# Protein levels in human monocyte-derived M0, M1 and M2 macrophages after exposure to SARS-CoV-2 ORF8 protein (rows 1–89 of 1431)

Blood monocytes from healthy donors were differentiated into macrophages with M-CSF in serum-free medium. Some were then polarized for two days, towards an inflammatory M1 state with LPS and interferon-γ or towards an alternatively activated M2 state with IL-4; others were left unpolarized (M0). Each state was exposed to recombinant SARS-CoV-2 ORF8 protein or mock-treated and harvested after 12 or 48 hours. ORF8 is a viral accessory protein that is secreted from infected cells and is thought to act on immune cells.

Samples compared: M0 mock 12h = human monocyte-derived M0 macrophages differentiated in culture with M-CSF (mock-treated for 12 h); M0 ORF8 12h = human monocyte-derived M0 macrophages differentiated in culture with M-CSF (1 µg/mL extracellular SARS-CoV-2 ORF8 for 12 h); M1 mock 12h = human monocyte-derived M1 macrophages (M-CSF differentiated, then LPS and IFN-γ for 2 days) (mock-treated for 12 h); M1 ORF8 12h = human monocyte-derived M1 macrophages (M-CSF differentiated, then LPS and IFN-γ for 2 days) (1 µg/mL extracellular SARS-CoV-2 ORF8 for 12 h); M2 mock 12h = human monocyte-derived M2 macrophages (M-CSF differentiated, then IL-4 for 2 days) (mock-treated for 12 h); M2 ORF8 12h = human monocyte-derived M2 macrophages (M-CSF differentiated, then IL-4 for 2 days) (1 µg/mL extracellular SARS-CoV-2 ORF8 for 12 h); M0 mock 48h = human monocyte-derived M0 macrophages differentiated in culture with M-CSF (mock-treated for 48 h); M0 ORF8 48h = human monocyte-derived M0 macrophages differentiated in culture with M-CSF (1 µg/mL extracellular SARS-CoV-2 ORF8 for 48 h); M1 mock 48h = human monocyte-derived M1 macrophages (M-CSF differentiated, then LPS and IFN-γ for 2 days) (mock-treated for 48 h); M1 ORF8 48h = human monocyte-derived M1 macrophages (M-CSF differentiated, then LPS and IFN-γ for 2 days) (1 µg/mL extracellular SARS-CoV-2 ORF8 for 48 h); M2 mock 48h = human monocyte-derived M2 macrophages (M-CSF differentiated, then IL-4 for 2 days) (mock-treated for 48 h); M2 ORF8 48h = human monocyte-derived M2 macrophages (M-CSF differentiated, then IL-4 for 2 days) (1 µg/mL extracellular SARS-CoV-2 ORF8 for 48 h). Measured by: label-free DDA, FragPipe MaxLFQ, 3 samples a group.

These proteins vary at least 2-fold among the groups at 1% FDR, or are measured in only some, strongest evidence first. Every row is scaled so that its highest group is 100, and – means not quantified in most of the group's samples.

| gene | protein id | protein | M0 mock 12h | M0 ORF8 12h | M1 mock 12h | M1 ORF8 12h | M2 mock 12h | M2 ORF8 12h | M0 mock 48h | M0 ORF8 48h | M1 mock 48h | M1 ORF8 48h | M2 mock 48h | M2 ORF8 48h |
| --- | --- | --- | --- | --- | --- | --- | --- | --- | --- | --- | --- | --- | --- | --- |
| GBP1 | P32455 | Guanylate-binding protein 1 | 1 | <1 | 83 | 100 | 1 | 1 | <1 | 1 | 84 | 80 | 1 | 1 |
| CHIT1 | Q13231 | Chitotriosidase-1 | 56 | 67 | 2 | 2 | 11 | 12 | 100 | 84 | 3 | 6 | 18 | 19 |
| TGM2 | P21980 | Protein-glutamine gamma-glutamyltransferase 2 | 4 | 4 | 4 | 5 | 94 | 74 | 4 | 4 | 4 | 5 | 100 | 71 |
| PLAUR | Q03405 | Urokinase plasminogen activator surface receptor | 9 | 9 | 100 | 69 | 4 | 5 | 10 | 9 | 91 | 55 | 5 | 6 |
| MAOA | P21397 | Amine oxidase [flavin-containing] A | 4 | 6 | 10 | 9 | 73 | 70 | 6 | 7 | 15 | 12 | 100 | 85 |
| CD14 | P08571 | Monocyte differentiation antigen CD14 | 35 | 37 | 88 | 73 | 7 | 6 | 44 | 46 | 100 | 80 | 5 | 6 |
| ITGA3 | P26006 | Integrin alpha-3 | 52 | 59 | 10 | 8 | 90 | 84 | 60 | 62 | 8 | 6 | 100 | 99 |
| ACE | P12821 | Angiotensin-converting enzyme | 14 | 16 | 5 | 4 | 88 | 70 | 18 | 24 | 6 | 5 | 100 | 85 |
| TNFAIP2 | Q03169 | Tumor necrosis factor alpha-induced protein 2 | 12 | 12 | 89 | 88 | 7 | 7 | 13 | 14 | 100 | 84 | 7 | 7 |
| ADA2 | Q9NZK5 | Adenosine deaminase 2 | 78 | 87 | 10 | 7 | 87 | 73 | 100 | 79 | 9 | 9 | 96 | 75 |
| GIMAP5 | Q96F15 | GTPase IMAP family member 5 | 14 | 15 | 100 | 89 | 10 | 9 | 15 | 14 | 100 | 84 | 9 | 7 |
| MMP9 | P14780 | Matrix metalloproteinase-9 | 31 | 85 | 5 | 8 | 11 | 25 | 58 | 100 | 4 | 16 | 15 | 36 |
| EVL | Q9UI08 | Ena/VASP-like protein | 26 | 25 | 9 | 9 | 76 | 78 | 23 | 28 | 7 | 9 | 79 | 100 |
| CD274 | Q9NZQ7 | Programmed cell death 1 ligand 1 | 5 | 7 | 100 | 85 | 13 | 14 | 6 | 12 | 97 | 71 | 18 | 22 |
| NMES1 | Q9C002 | Normal mucosa of esophagus-specific gene 1 protein | 4 | 5 | 100 | 66 | 5 | 5 | 6 | 11 | 92 | 51 | 4 | 6 |
| LIPA | P38571 | Lysosomal acid lipase/cholesteryl ester hydrolase | 59 | 82 | 7 | 5 | 88 | 100 | 54 | 42 | 6 | 6 | 75 | 65 |
| PPA1 | Q15181 | Inorganic pyrophosphatase | 12 | 10 | 75 | 100 | 10 | 10 | 10 | 10 | 81 | 82 | 9 | 9 |
| ALDH2 | P05091 | Aldehyde dehydrogenase, mitochondrial | 18 | 19 | 78 | 70 | 12 | 12 | 19 | 18 | 100 | 95 | 12 | 10 |
| TAP1 | Q03518 | Antigen peptide transporter 1 | 9 | 10 | 87 | 76 | 10 | 9 | 11 | 12 | 100 | 95 | 12 | 12 |
| GBP2 | P32456 | Guanylate-binding protein 2 | 6 | 4 | 86 | 100 | 5 | 6 | – | 5 | 75 | 77 | 6 | 5 |
| MRC1 | P22897 | Macrophage mannose receptor 1 | 5 | 5 | – | – | 85 | 74 | 4 | 8 | – | – | 100 | 71 |
| CES1 | P23141 | Liver carboxylesterase 1 | 16 | 17 | 66 | 60 | 10 | 10 | 19 | 21 | 88 | 100 | 12 | 11 |
| TAP2 | Q03519 | Antigen peptide transporter 2 | 9 | 10 | 89 | 73 | 10 | 10 | 11 | 12 | 100 | 96 | 12 | 12 |
| FCGR2B | P31994 | Low affinity immunoglobulin gamma Fc region receptor II-b | 17 | 15 | – | – | 79 | 53 | 24 | 17 | 5 | 3 | 100 | 53 |
| SLC2A6 | Q9UGQ3 | Solute carrier family 2, facilitated glucose transporter member 6 | 10 | 15 | 100 | 91 | 6 | 8 | 10 | 15 | 94 | 73 | 7 | 8 |
| NFKB2 | Q00653 | Nuclear factor NF-kappa-B p100 subunit | 12 | 14 | 93 | 100 | 6 | 9 | 10 | 11 | 84 | 78 | 6 | 8 |
| GBP5 | Q96PP8 | Guanylate-binding protein 5 | – | – | 81 | 100 | 2 | – | – | – | 62 | 73 | 2 | – |
| CTSC | P53634 | Dipeptidyl peptidase 1 | 22 | 21 | 13 | 10 | 85 | 85 | 24 | 25 | 17 | 15 | 100 | 91 |
| WARS1 | P23381 | Tryptophan--tRNA ligase, cytoplasmic | 13 | 10 | 81 | 100 | 15 | 13 | 11 | 11 | 79 | 98 | 14 | 13 |
| SOD2 | P04179 | Superoxide dismutase [Mn], mitochondrial | 5 | 6 | 100 | 77 | 4 | 8 | 6 | 9 | 85 | 82 | 4 | 7 |
| MSR1 | P21757 | Macrophage scavenger receptor types I and II | 76 | 81 | 12 | 9 | 86 | 76 | 85 | 78 | 8 | 16 | 100 | 90 |
| THBS1 | P07996 | Thrombospondin-1 | 25 | 32 | 93 | 100 | 9 | 12 | 28 | 22 | 85 | 63 | 14 | 7 |
| ICAM1 | P05362 | Intercellular adhesion molecule 1 | 12 | 14 | 97 | 81 | 10 | 11 | 15 | 19 | 100 | 69 | 13 | 14 |
| PSTPIP2 | Q9H939 | Proline-serine-threonine phosphatase-interacting protein 2 | 11 | 13 | 94 | 100 | 12 | 11 | 11 | 11 | 80 | 85 | 8 | 9 |
| STMN1 | P16949 | Stathmin | 100 | 66 | 10 | 11 | 71 | 57 | 82 | 70 | 7 | 9 | 64 | 60 |
| PML | P29590 | Protein PML | 14 | 16 | 92 | 87 | 17 | 15 | 16 | 17 | 100 | 89 | 20 | 17 |
| ACSL1 | P33121 | Long-chain-fatty-acid--CoA ligase 1 | 18 | 19 | 100 | 93 | 16 | 15 | 18 | 20 | 95 | 95 | 18 | 17 |
| STAT1 | P42224 | Signal transducer and activator of transcription 1-alpha/beta | 15 | 12 | 60 | 82 | 18 | 17 | 11 | 13 | 66 | 100 | 16 | 14 |
| NCF1 | P14598 | Neutrophil cytosol factor 1 | 26 | 22 | 81 | 97 | 16 | 14 | 25 | 23 | 86 | 100 | 14 | 11 |
| LIMA1 | Q9UHB6 | LIM domain and actin-binding protein 1 | 14 | 17 | 20 | 17 | 74 | 76 | 14 | 17 | 20 | 18 | 100 | 86 |
| MGLL | Q99685 | Monoglyceride lipase | 85 | 78 | 17 | 17 | 100 | 95 | 80 | 83 | 16 | 19 | 86 | 94 |
| ITGA2B | P08514 | Integrin alpha-IIb | 31 | 40 | 93 | 100 | 12 | 17 | 33 | 25 | 87 | 64 | 14 | 9 |
| TPD52L2 | O43399 | Tumor protein D54 | 100 | 83 | 16 | 19 | 60 | 55 | 92 | 75 | 18 | 23 | 50 | 45 |
| ACP5 | P13686 | Tartrate-resistant acid phosphatase type 5 | 64 | 62 | 12 | 11 | 100 | 95 | 73 | 57 | 14 | 25 | 94 | 89 |
| HLA-F | P30511 | HLA class I histocompatibility antigen, alpha chain F | 15 | 14 | 83 | 79 | 11 | 12 | 15 | 14 | 100 | 76 | 14 | 16 |
| PLA2G15 | Q8NCC3 | Lysosomal phospholipase A and acyltransferase | 83 | 89 | 17 | 18 | 80 | 72 | 100 | 88 | 15 | 21 | 96 | 87 |
| GK | P32189 | Glycerol kinase | 27 | 22 | 89 | 100 | 24 | 20 | 23 | 21 | 99 | 95 | 20 | 16 |
| FABP3 | P05413 | Fatty acid-binding protein, heart | 81 | 51 | 12 | 14 | 100 | 91 | 72 | 59 | 12 | 15 | 99 | 84 |
| NAMPT | P43490 | Nicotinamide phosphoribosyltransferase | 41 | 33 | 76 | 100 | 23 | 22 | 37 | 30 | 81 | 81 | 19 | 17 |
| CPVL | Q9H3G5 | Probable serine carboxypeptidase CPVL | 80 | 85 | 19 | 15 | 67 | 58 | 100 | 78 | 23 | 19 | 75 | 59 |
| APOL2 | Q9BQE5 | Apolipoprotein L2 | 15 | 16 | 95 | 93 | 30 | 30 | 14 | 17 | 89 | 100 | 33 | 38 |
| NAGA | P17050 | Alpha-N-acetylgalactosaminidase | 62 | 72 | 19 | 14 | 87 | 84 | 69 | 63 | 16 | 13 | 100 | 88 |
| CD40 | P25942 | Tumor necrosis factor receptor superfamily member 5 | 13 | 18 | 100 | 81 | 24 | 24 | 16 | 23 | 82 | 77 | 33 | 29 |
| FUCA1 | P04066 | Tissue alpha-L-fucosidase | 77 | 91 | 15 | 13 | 79 | 72 | 100 | 99 | 15 | 18 | 85 | 69 |
| PRAM1 | Q96QH2 | PML-RARA-regulated adapter molecule 1 | 77 | 58 | 19 | 16 | 100 | 97 | 58 | 46 | 13 | 20 | 87 | 89 |
| RAB38 | P57729 | Ras-related protein Rab-38 | 92 | 89 | 22 | 20 | 84 | 87 | 100 | 92 | 20 | 16 | 86 | 86 |
| ITGAX | P20702 | Integrin alpha-X | 60 | 67 | 26 | 22 | 95 | 92 | 68 | 72 | 24 | 20 | 100 | 100 |
| SLAMF7 | Q9NQ25 | SLAM family member 7 | 17 | 18 | 100 | 97 | 14 | 13 | 16 | 16 | 74 | 56 | 13 | 12 |
| CAVIN2 | O95810 | Caveolae-associated protein 2 | 25 | 37 | 93 | 100 | 14 | 23 | 21 | 19 | 67 | 55 | 11 | 14 |
| TXN | P10599 | Thioredoxin | 17 | 13 | 70 | 100 | 14 | 17 | 13 | 16 | 70 | 82 | 12 | 15 |
| ZFYVE16 | Q7Z3T8 | Zinc finger FYVE domain-containing protein 16 | 90 | 74 | 24 | 27 | 99 | 100 | 69 | 67 | 19 | 28 | 86 | 88 |
| ISG15 | P05161 | Ubiquitin-like protein ISG15 | 15 | 15 | 99 | 100 | 15 | 16 | 13 | 11 | 87 | 77 | 14 | 10 |
| CNNM4 | Q6P4Q7 | Metal transporter CNNM4 | 23 | 21 | 82 | 70 | 18 | 17 | 29 | 27 | 100 | 88 | 24 | 24 |
| TAPBP | O15533 | Tapasin | 15 | 16 | 93 | 76 | 17 | 17 | 18 | 18 | 100 | 98 | 23 | 23 |
| CTSZ | Q9UBR2 | Cathepsin Z | 62 | 63 | 23 | 19 | 75 | 70 | 76 | 77 | 27 | 33 | 100 | 88 |
| NDRG1 | Q92597 | Protein NDRG1 | 47 | 36 | 84 | 100 | 17 | 16 | 45 | 36 | 94 | 88 | 15 | 15 |
| TUBB1 | Q9H4B7 | Tubulin beta-1 chain | 28 | 36 | 100 | 100 | 8 | 15 | 23 | 19 | 80 | 65 | – | – |
| ACSL4 | O60488 | Long-chain-fatty-acid--CoA ligase 4 | 30 | 32 | 100 | 82 | 20 | 21 | 31 | 31 | 95 | 70 | 22 | 22 |
| CD276 | Q5ZPR3 | CD276 antigen | 35 | 44 | 15 | 10 | 80 | 81 | 36 | 42 | 10 | – | 98 | 100 |
| IFI30 | P13284 | Gamma-interferon-inducible lysosomal thiol reductase | 55 | 71 | 16 | 12 | 93 | 79 | 69 | 56 | 17 | 16 | 100 | 84 |
| ITGB3 | P05106 | Integrin beta-3 | 35 | 42 | 100 | 93 | 18 | 23 | 34 | 32 | 91 | 66 | 19 | 14 |
| MACROH2A2 | Q9P0M6 | Core histone macro-H2A.2 | 23 | 28 | 89 | 75 | 15 | 17 | 30 | 28 | 100 | 79 | 20 | 19 |
| MAN2B1 | O00754 | Lysosomal alpha-mannosidase | 71 | 80 | 27 | 19 | 79 | 80 | 87 | 78 | 31 | 21 | 100 | 99 |
| IL18 | Q14116 | Interleukin-18 | 32 | 21 | 90 | 100 | 23 | 20 | 24 | 25 | 94 | 94 | 17 | 17 |
| GAA | P10253 | Lysosomal alpha-glucosidase | 82 | 84 | 23 | 18 | 80 | 73 | 100 | 89 | 23 | 21 | 91 | 78 |
| RCN1 | Q15293 | Reticulocalbin-1 | 12 | 14 | 92 | 92 | 11 | 10 | 15 | 16 | 94 | 100 | 14 | 11 |
| AK4 | P27144 | Adenylate kinase 4, mitochondrial | 6 | 7 | 100 | 81 | 9 | 19 | 7 | 12 | 74 | 79 | 10 | 20 |
| ANPEP | P15144 | Aminopeptidase N | 39 | 48 | 24 | 22 | 84 | 85 | 43 | 40 | 21 | 19 | 100 | 86 |
| LAP3 | P28838 | Cytosol aminopeptidase | 22 | 20 | 76 | 100 | 25 | 25 | 19 | 19 | 81 | 95 | 25 | 25 |
| CD33 | P20138 | Myeloid cell surface antigen CD33 | 25 | 26 | 100 | 82 | 22 | 21 | 26 | 27 | 97 | 82 | 21 | 22 |
| ITGAM | P11215 | Integrin alpha-M | 37 | 43 | 26 | 23 | 80 | 80 | 41 | 48 | 24 | 22 | 92 | 100 |
| STING1 | Q86WV6 | Stimulator of interferon genes protein | 32 | 35 | 93 | 84 | 24 | 21 | 28 | 27 | 100 | 79 | 19 | 16 |
| HEXB | P07686 | Beta-hexosaminidase subunit beta | 59 | 59 | 19 | 16 | 81 | 88 | 74 | 69 | 19 | 21 | 93 | 100 |
| ST14 | Q9Y5Y6 | Suppressor of tumorigenicity 14 protein | 44 | 53 | 24 | 20 | 95 | 96 | 43 | 56 | 18 | 26 | 100 | 89 |
| STX11 | O75558 | Syntaxin-11 | 20 | 23 | 91 | 77 | 18 | 19 | 25 | 24 | 100 | 83 | 21 | 20 |
| RFTN1 | Q14699 | Raftlin | 22 | 24 | 100 | 80 | 26 | 24 | 25 | 29 | 90 | 74 | 25 | 26 |
| SLC1A4 | P43007 | Neutral amino acid transporter A | 24 | 39 | 100 | 89 | 14 | 21 | 27 | 41 | 91 | 69 | 17 | 35 |
| CD163 | Q86VB7 | Scavenger receptor cysteine-rich type 1 protein M130 | 100 | 93 | 10 | 10 | 67 | 57 | 89 | 96 | 12 | 25 | 55 | 39 |
| TOM1L2 | Q6ZVM7 | TOM1-like protein 2 | 92 | 92 | 21 | 25 | 63 | 59 | 100 | 92 | 19 | 24 | 59 | 58 |

The polarization state separates the groups most strongly. Interferon-γ-inducible proteins such as GBP1, GBP2, GBP5, TAP1, TAP2, WARS1 and PD-L1 (CD274) peak in the M1 groups at both times, while IL-4-associated proteins such as the mannose receptor MRC1, TGM2, MAOA and FCGR2B peak in the M2 groups. MMP9 is higher with ORF8 than with mock treatment in every polarization state and at both times, and it is highest in ORF8-exposed M0 macrophages.